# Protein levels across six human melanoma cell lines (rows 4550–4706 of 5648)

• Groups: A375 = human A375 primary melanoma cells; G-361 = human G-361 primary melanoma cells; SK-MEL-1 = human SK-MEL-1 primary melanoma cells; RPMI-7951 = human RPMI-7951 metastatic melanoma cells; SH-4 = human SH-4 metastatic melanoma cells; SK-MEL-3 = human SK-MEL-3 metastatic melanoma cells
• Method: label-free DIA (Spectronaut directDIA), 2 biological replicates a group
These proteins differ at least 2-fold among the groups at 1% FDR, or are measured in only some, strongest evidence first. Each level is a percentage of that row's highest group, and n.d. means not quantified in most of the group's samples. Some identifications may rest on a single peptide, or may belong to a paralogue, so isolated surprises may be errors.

| gene name | accession | protein | A375 | G-361 | SK-MEL-1 | RPMI-7951 | SH-4 | SK-MEL-3 |
| --- | --- | --- | --- | --- | --- | --- | --- | --- |
| ETFB | P38117 | Electron transfer flavoprotein subunit beta | 100 | 70 | 49 | 78 | 50 | 69 |
| YKT6 | O15498 | Synaptobrevin homolog YKT6 | 37 | 76 | 51 | 74 | 36 | 100 |
| MLH1 | P40692 | DNA mismatch repair protein Mlh1 | 65 | 100 | 46 | 58 | 86 | 65 |
| TMX3 | Q96JJ7 | Protein disulfide-isomerase TMX3 | 31 | 92 | 32 | 100 | 65 | 61 |
| AP1S2 | P56377 | AP-1 complex subunit sigma-2 | 52 | 53 | 100 | 58 | 70 | 47 |
| GCLM | P48507 | Glutamate--cysteine ligase regulatory subunit | 65 | 60 | 81 | 100 | 46 | 96 |
| KCTD18 | Q6PI47 | BTB/POZ domain-containing protein KCTD18 | 26 | 53 | 37 | 100 | 48 | 56 |
| NFAT5 | O94916 | Nuclear factor of activated T-cells 5 | 100 | 50 | 82 | 52 | 51 | 31 |
| HSPA9 | P38646 | Stress-70 protein, mitochondrial | 50 | 54 | 100 | 37 | 84 | 73 |
| TMEM184C | Q9NVA4 | Transmembrane protein 184C | 25 | 36 | 100 | 43 | 44 | 61 |
| KLHL22 | Q53GT1 | Kelch-like protein 22 | 79 | 77 | 68 | 33 | 100 | 46 |
| DNAJC7 | Q99615 | DnaJ homolog subfamily C member 7 | 77 | 100 | 68 | 65 | 81 | 46 |
| DDX51 | Q8N8A6 | ATP-dependent RNA helicase DDX51 | 100 | 90 | 47 | 78 | 47 | 92 |
| DDHD2 | O94830 | Triacylglycerol hydrolase DDHD2 | 64 | 41 | 43 | 100 | 64 | 46 |
| STK4 | Q13043 | Serine/threonine-protein kinase 4 | 84 | 45 | 98 | 70 | 100 | 73 |
| SHC1 | P29353 | SHC-transforming protein 1 | 100 | 73 | 47 | 71 | 94 | 74 |
| PEX6 | Q13608 | Peroxisomal ATPase PEX6 | 100 | 57 | 42 | 66 | 51 | 50 |
| PPP1R12A | O14974 | Protein phosphatase 1 regulatory subunit 12A | 80 | 50 | 47 | 100 | 51 | 71 |
| ZNF346 | Q9UL40 | Zinc finger protein 346 | 100 | 46 | 56 | 65 | 62 | 99 |
| COPS7A | Q9UBW8 | COP9 signalosome complex subunit 7a | 73 | 54 | 92 | 100 | 43 | 81 |
| SCAMP1 | O15126 | Secretory carrier-associated membrane protein 1 | 65 | 40 | 100 | 63 | 89 | 51 |
| BPNT2 | Q9NX62 | Golgi-resident adenosine 3',5'-bisphosphate 3'-phosphatase | 79 | 89 | 40 | 100 | 93 | 69 |
| ZNF217 | O75362 | Zinc finger protein 217 | 87 | 29 | 68 | 100 | 87 | 52 |
| WDR3 | Q9UNX4 | WD repeat-containing protein 3 | 100 | 78 | 47 | 61 | 61 | 70 |
| ERGIC1 | Q969X5 | Endoplasmic reticulum-Golgi intermediate compartment protein 1 | 67 | 49 | 35 | 75 | 100 | 69 |
| TAF9 | Q16594 | Transcription initiation factor TFIID subunit 9 | 100 | 58 | 46 | 86 | 62 | 67 |
| MPDU1 | O75352 | Mannose-P-dolichol utilization defect 1 protein | 79 | 26 | 100 | 96 | 89 | 89 |
| MAN1A2 | O60476 | Mannosyl-oligosaccharide 1,2-alpha-mannosidase IB | 54 | 53 | 51 | 72 | 100 | 41 |
| PJA1 | Q8NG27 | E3 ubiquitin-protein ligase Praja-1 | 37 | 97 | 22 | 100 | 50 | 46 |
| IFT172 | Q9UG01 | Intraflagellar transport protein 172 homolog | 24 | 100 | 100 | 64 | 80 | 52 |
| BCL10 | O95999 | B-cell lymphoma/leukemia 10 | 61 | 56 | 100 | 62 | 40 | 42 |
| OMA1 | Q96E52 | Metalloendopeptidase OMA1, mitochondrial | 51 | 46 | 29 | 46 | 100 | 63 |
| BNIP2 | Q12982 | BCL2/adenovirus E1B 19 kDa protein-interacting protein 2 | 47 | 82 | 100 | 49 | 48 | 92 |
| DERL2 | Q9GZP9 | Derlin-2 | 37 | 28 | 57 | 66 | 73 | 100 |
| GBF1 | Q92538 | Golgi-specific brefeldin A-resistance guanine nucleotide exchange factor 1 | 62 | 69 | 67 | 100 | 83 | 49 |
| HTATSF1 | O43719 | 17S U2 SnRNP complex component HTATSF1 | 46 | 67 | 100 | 74 | 44 | 71 |
| ALG9 | Q9H6U8 | Alpha-1,2-mannosyltransferase ALG9 | 36 | 41 | 83 | 96 | 85 | 100 |
| UBQLN1 | Q9UMX0 | Ubiquilin-1 | 78 | 100 | 64 | 62 | 87 | 42 |
| SYNJ1 | O43426 | Synaptojanin-1 | 41 | 72 | 100 | 71 | 67 | 89 |
| ARHGEF11 | O15085 | Rho guanine nucleotide exchange factor 11 | 87 | 86 | 41 | 42 | 71 | 100 |
| TARS1 | P26639 | Threonine--tRNA ligase 1, cytoplasmic | 83 | 100 | 68 | 50 | 52 | 59 |
| WASH3P/WASH2P | C4AMC7 | Putative WAS protein family homolog 3 | 85 | 72 | 41 | 83 | 74 | 100 |
| IFRD1 | O00458 | Interferon-related developmental regulator 1 | 79 | 70 | 45 | 87 | 47 | 100 |
| PCGF2 | P35227 | Polycomb group RING finger protein 2 | 48 | 63 | 68 | 32 | 100 | 70 |
| XPNPEP3 | Q9NQH7 | Xaa-Pro aminopeptidase 3 | 43 | 100 | 88 | 64 | 58 | 82 |
| SBNO1 | A3KN83 | Protein strawberry notch homolog 1 | 45 | 43 | 100 | 44 | 60 | 47 |
| HSPH1 | Q92598 | Heat shock protein 105 kDa | 86 | 74 | 92 | 50 | 100 | 72 |
| CBR1 | P16152 | Carbonyl reductase [NADPH] 1 | 50 | 100 | 52 | 66 | 66 | 82 |
| DCTN2 | Q13561 | Dynactin subunit 2 | 64 | 42 | 100 | 65 | 57 | 71 |
| ZDHHC17 | Q8IUH5 | Palmitoyltransferase ZDHHC17 | 25 | 47 | 100 | 39 | 49 | 49 |
| JOSD2 | Q8TAC2 | Josephin-2 | 67 | 83 | 52 | 100 | 54 | 24 |
| NOP16 | Q9Y3C1 | Nucleolar protein 16 | 100 | 77 | 49 | 46 | 66 | 80 |
| CCDC167 | Q9P0B6 | Coiled-coil domain-containing protein 167 | n.d. | 42 | 71 | 29 | 100 | 24 |
| UTP3 | Q9NQZ2 | Something about silencing protein 10 | 81 | 100 | 47 | 79 | 50 | 61 |
| CHMP4B | Q9H444 | Charged multivesicular body protein 4b | 49 | 84 | 100 | 63 | 55 | 94 |
| CDK13 | Q14004 | Cyclin-dependent kinase 13 | 81 | 71 | 51 | 100 | 40 | 95 |
| OXSM | Q9NWU1 | 3-oxoacyl-[acyl-carrier-protein] synthase, mitochondrial | 74 | 77 | 45 | 50 | 47 | 100 |
| MINDY1 | Q8N5J2 | Ubiquitin carboxyl-terminal hydrolase MINDY-1 | 100 | 46 | 65 | 41 | 96 | 55 |
| SNAP23 | O00161 | Synaptosomal-associated protein 23 | 41 | 100 | 56 | 76 | 77 | 46 |
| BLOC1S6 | Q9UL45 | Biogenesis of lysosome-related organelles complex 1 subunit 6 | 53 | 46 | 100 | 39 | 56 | 47 |
| RAI1 | Q7Z5J4 | Retinoic acid-induced protein 1 | 100 | 69 | 64 | 71 | 70 | 46 |
| COMMD9 | Q9P000 | COMM domain-containing protein 9 | 50 | 80 | 86 | 46 | 100 | 84 |
| ZBTB7A | O95365 | Zinc finger and BTB domain-containing protein 7A | 40 | 92 | 53 | 100 | 50 | 62 |
| POLR3C | Q9BUI4 | DNA-directed RNA polymerase III subunit RPC3 | 100 | 61 | 40 | 55 | 47 | 73 |
| GALNT3 | Q14435 | Polypeptide N-acetylgalactosaminyltransferase 3 | n.d. | 88 | 34 | 100 | 46 | 31 |
| BRD2 | P25440 | Bromodomain-containing protein 2 | 61 | 61 | 71 | 56 | 100 | 43 |
| ZNF143 | P52747 | Zinc finger protein 143 | 100 | 57 | 68 | 93 | 69 | 39 |
| MAP4K2 | Q12851 | Mitogen-activated protein kinase kinase kinase kinase 2 | 80 | 73 | 100 | 44 | 85 | 47 |
| RALB | P11234 | Ras-related protein Ral-B | 31 | 71 | 54 | 100 | 53 | 84 |
| TUBE1 | Q9UJT0 | Tubulin epsilon chain | 100 | 28 | n.d. | 75 | n.d. | 23 |
| CSPP1 | Q1MSJ5 | Centrosome and spindle pole-associated protein 1 | 29 | 36 | 50 | 32 | 100 | 63 |
| UHRF1 | Q96T88 | E3 ubiquitin-protein ligase UHRF1 | 43 | 38 | 100 | 69 | 76 | 45 |
| HDAC5 | Q9UQL6 | Histone deacetylase 5 | 92 | 33 | 74 | 61 | 100 | 39 |
| METTL5 | Q9NRN9 | rRNA N(6)-adenosine-methyltransferase METTL5 | 41 | 94 | 100 | 87 | 80 | 59 |
| ELP3 | Q9H9T3 | Elongator complex protein 3 | 100 | 79 | 64 | 86 | 60 | 48 |
| FAM136A | Q96C01 | Protein FAM136A | 63 | 92 | 35 | 52 | 71 | 100 |
| CHD3 | Q12873 | Chromodomain-helicase-DNA-binding protein 3 | 55 | 49 | 44 | 55 | 100 | 79 |
| GCAT | O75600 | 2-amino-3-ketobutyrate coenzyme A ligase, mitochondrial | 82 | 100 | 97 | 72 | 53 | 39 |
| PRPF38A | Q8NAV1 | Pre-mRNA-splicing factor 38A | 100 | 51 | 56 | 90 | 49 | 50 |
| EXOSC7 | Q15024 | Exosome complex component RRP42 | 100 | 57 | 48 | 98 | 57 | 52 |
| LONP1 | P36776 | Lon protease homolog, mitochondrial | 96 | 60 | 61 | 47 | 56 | 100 |
| NCKIPSD | Q9NZQ3 | NCK-interacting protein with SH3 domain | 100 | 55 | 51 | 100 | 58 | 50 |
| ORC2 | Q13416 | Origin recognition complex subunit 2 | 54 | 93 | 62 | 100 | 55 | 44 |
| MTMR2 | Q13614 | Phosphatidylinositol-3,5-bisphosphate 3-phosphatase MTMR2 | 47 | 48 | 79 | 77 | 64 | 100 |
| MARK2 | Q7KZI7 | Serine/threonine-protein kinase MARK2 | 100 | 61 | 83 | 76 | 46 | 87 |
| HSP90AB3P | Q58FF7 | Putative heat shock protein HSP 90-beta-3 | 48 | 67 | 50 | 42 | 100 | 46 |
| PLCD4 | Q9BRC7 | 1-phosphatidylinositol 4,5-bisphosphate phosphodiesterase delta-4 | 21 | 44 | n.d. | 100 | n.d. | n.d. |
| DNAJC3 | Q13217 | DnaJ homolog subfamily C member 3 | 88 | 49 | 45 | 53 | 93 | 100 |
| EIF3J | O75822 | Eukaryotic translation initiation factor 3 subunit J | 100 | 69 | 88 | 84 | 49 | 56 |
| BAD | Q92934 | Bcl2-associated agonist of cell death | 45 | 50 | 100 | 71 | 49 | 47 |
| ELMOD2 | Q8IZ81 | ELMO domain-containing protein 2 | 34 | 45 | 100 | 73 | 79 | 51 |
| RAPGEF1 | Q13905 | Rap guanine nucleotide exchange factor 1 | 34 | 100 | 45 | 33 | 41 | 85 |
| RABL3 | Q5HYI8 | Rab-like protein 3 | 62 | 61 | 42 | 79 | 75 | 100 |
| SLC9A7 | Q96T83 | Sodium/hydrogen exchanger 7 | 40 | n.d. | 31 | 90 | 100 | n.d. |
| ADAM17 | P78536 | Disintegrin and metalloproteinase domain-containing protein 17 | 78 | 50 | 35 | 100 | 75 | 70 |
| VAMP3 | Q15836 | Vesicle-associated membrane protein 3 | 37 | 92 | 87 | 69 | 49 | 100 |
| TSC22D2 | O75157 | TSC22 domain family protein 2 | 56 | 49 | 97 | 71 | 93 | 100 |
| UNG | P13051 | Uracil-DNA glycosylase | 86 | 92 | 56 | 43 | 100 | 95 |
| CTTN | Q14247 | Src substrate cortactin | 59 | 100 | 85 | 49 | 66 | 83 |
| EPN2 | O95208 | Epsin-2 | 93 | 38 | 39 | 100 | 69 | 43 |
| PGD | P52209 | 6-phosphogluconate dehydrogenase, decarboxylating | 69 | 46 | 100 | 83 | 89 | 66 |
| TMEM11 | P17152 | Transmembrane protein 11, mitochondrial | 81 | 46 | 78 | 64 | 57 | 100 |
| UBLCP1 | Q8WVY7 | Ubiquitin-like domain-containing CTD phosphatase 1 | 89 | 89 | 48 | 51 | 93 | 100 |
| RDX | P35241 | Radixin | 43 | 66 | 86 | 83 | 100 | 68 |
| IVD | P26440 | Isovaleryl-CoA dehydrogenase, mitochondrial | 73 | 73 | 49 | 90 | 49 | 100 |
| BRD9 | Q9H8M2 | Bromodomain-containing protein 9 | 79 | 50 | 48 | 100 | 40 | 45 |
| GATA6 | Q92908 | Transcription factor GATA-6 | n.d. | 65 | n.d. | 68 | 21 | 100 |
| FLRT3 | Q9NZU0 | Leucine-rich repeat transmembrane protein FLRT3 | 100 | n.d. | n.d. | 28 | n.d. | 87 |
| RAB4B | P61018 | Ras-related protein Rab-4B | 37 | 50 | 100 | 51 | 56 | 66 |
| MBNL2 | Q5VZF2 | Muscleblind-like protein 2 | 85 | 34 | 100 | 70 | 21 | 74 |
| UQCC3 | Q6UW78 | Ubiquinol-cytochrome-c reductase complex assembly factor 3 | 29 | 38 | 45 | 63 | 58 | 100 |
| TNFRSF19 | Q9NS68 | Tumor necrosis factor receptor superfamily member 19 | 97 | 91 | 40 | 39 | 39 | 100 |
| UBE3A | Q05086 | Ubiquitin-protein ligase E3A | 100 | 91 | 87 | 57 | 69 | 47 |
| MYDGF | Q969H8 | Myeloid-derived growth factor | 47 | 80 | 43 | 100 | 65 | 82 |
| PREP | P48147 | Prolyl endopeptidase | 89 | 65 | 37 | 100 | 47 | 65 |
| CBLL1 | Q75N03 | E3 ubiquitin-protein ligase Hakai | 79 | 61 | 43 | 100 | 41 | 64 |
| ARPP19 | P56211 | cAMP-regulated phosphoprotein 19 | 65 | 58 | 100 | 49 | 75 | 49 |
| MTMR12 | Q9C0I1 | Myotubularin-related protein 12 | 51 | 45 | 100 | 40 | 49 | 48 |
| UBAP2 | Q5T6F2 | Ubiquitin-associated protein 2 | 54 | 55 | 48 | 46 | 100 | 44 |
| ZC3H8 | Q8N5P1 | Zinc finger CCCH domain-containing protein 8 | 42 | 83 | 52 | 50 | 100 | 90 |
| THUMPD1 | Q9NXG2 | THUMP domain-containing protein 1 | 100 | 61 | 47 | 68 | 47 | 67 |
| NFX1 | Q12986 | Transcriptional repressor NF-X1 | 100 | 51 | 57 | 76 | 86 | 40 |
| MRS2 | Q9HD23 | Magnesium transporter MRS2 homolog, mitochondrial | 89 | 100 | 29 | 94 | 31 | 70 |
| TNFAIP2 | Q03169 | Tumor necrosis factor alpha-induced protein 2 | 45 | 36 | 38 | 31 | 38 | 100 |
| NSMCE3 | Q96MG7 | Non-structural maintenance of chromosomes element 3 homolog | 96 | 91 | 42 | 100 | 49 | 62 |
| CSTF2T | Q9H0L4 | Cleavage stimulation factor subunit 2 tau variant | 100 | 83 | 62 | 97 | 56 | 47 |
| TEP1 | Q99973 | Telomerase protein component 1 | 68 | 34 | 91 | 67 | 92 | 100 |
| ABCB8 | Q9NUT2 | Mitochondrial potassium channel ATP-binding subunit | 33 | 34 | 65 | 41 | 100 | 89 |
| AIF1L | Q9BQI0 | Allograft inflammatory factor 1-like | 86 | 36 | 51 | n.d. | 39 | 100 |
| ATP11A | P98196 | Phospholipid-transporting ATPase IH | 49 | 51 | 100 | 36 | 53 | 38 |
| TXLNG | Q9NUQ3 | Gamma-taxilin | 100 | 35 | 42 | 40 | 83 | 38 |
| MTREX | P42285 | Exosome RNA helicase MTR4 | 100 | 69 | 51 | 73 | 70 | 48 |
| CCT6A | P40227 | T-complex protein 1 subunit zeta | 100 | 69 | 75 | 65 | 45 | 72 |
| NRBF2 | Q96F24 | Nuclear receptor-binding factor 2 | 47 | 100 | 52 | 51 | 50 | 61 |
| PDCL3 | Q9H2J4 | Phosducin-like protein 3 | 47 | 96 | 100 | 72 | 96 | 78 |
| POLL | Q9UGP5 | DNA polymerase lambda | 100 | 39 | 30 | 61 | 47 | 28 |
| SCAF8 | Q9UPN6 | SR-related and CTD-associated factor 8 | 84 | 49 | 66 | 100 | 61 | 77 |
| AP2M1 | Q96CW1 | AP-2 complex subunit mu | 46 | 75 | 51 | 100 | 50 | 69 |
| NONO | Q15233 | Non-POU domain-containing octamer-binding protein | 88 | 73 | 73 | 100 | 83 | 47 |
| SIN3A | Q96ST3 | Paired amphipathic helix protein Sin3a | 90 | 61 | 66 | 100 | 58 | 48 |
| PANK4 | Q9NVE7 | 4'-phosphopantetheine phosphatase | 63 | 44 | 100 | 51 | 44 | 73 |
| TAF9B | Q9HBM6 | Transcription initiation factor TFIID subunit 9B | 90 | 35 | 74 | 100 | 61 | 32 |
| TUBGCP2 | Q9BSJ2 | Gamma-tubulin complex component 2 | 100 | 45 | 67 | 49 | 67 | 45 |
| TRMT13 | Q9NUP7 | tRNA:m(4)X modification enzyme TRM13 homolog | 69 | 55 | 43 | 100 | 43 | 26 |
| GNL3L | Q9NVN8 | Guanine nucleotide-binding protein-like 3-like protein | 70 | 88 | 80 | 43 | 70 | 100 |
| KATNAL1 | Q9BW62 | Katanin p60 ATPase-containing subunit A-like 1 | 66 | 57 | 100 | 44 | 51 | 71 |
| POLR1A | O95602 | DNA-directed RNA polymerase I subunit RPA1 | 46 | 97 | 93 | 66 | 73 | 100 |
| RAB3D | O95716 | Ras-related protein Rab-3D | 30 | 80 | 100 | 71 | 74 | 29 |
| TRIM56 | Q9BRZ2 | E3 ubiquitin-protein ligase TRIM56 | 100 | 82 | 42 | 98 | 71 | 94 |
| MTMR10 | Q9NXD2 | Myotubularin-related protein 10 | 29 | 38 | 43 | 38 | 40 | 100 |
| UNC45A | Q9H3U1 | Protein unc-45 homolog A | 50 | 90 | 76 | 56 | 68 | 100 |
| STAM2 | O75886 | Signal transducing adapter molecule 2 | 48 | 77 | 73 | 57 | 100 | 86 |
| ASXL1 | Q8IXJ9 | Polycomb group protein ASXL1 | 27 | n.d. | 100 | n.d. | 53 | 55 |
| RFK | Q969G6 | Riboflavin kinase | 100 | 90 | 28 | 29 | 37 | 31 |
| STAG2 | Q8N3U4 | Cohesin subunit SA-2 | 68 | 64 | 96 | 100 | 74 | 46 |
| BMP2K | Q9NSY1 | BMP-2-inducible protein kinase | 47 | 81 | 78 | 100 | 91 | 45 |
| RAB22A | Q9UL26 | Ras-related protein Rab-22A | 31 | 46 | 100 | 96 | 51 | 83 |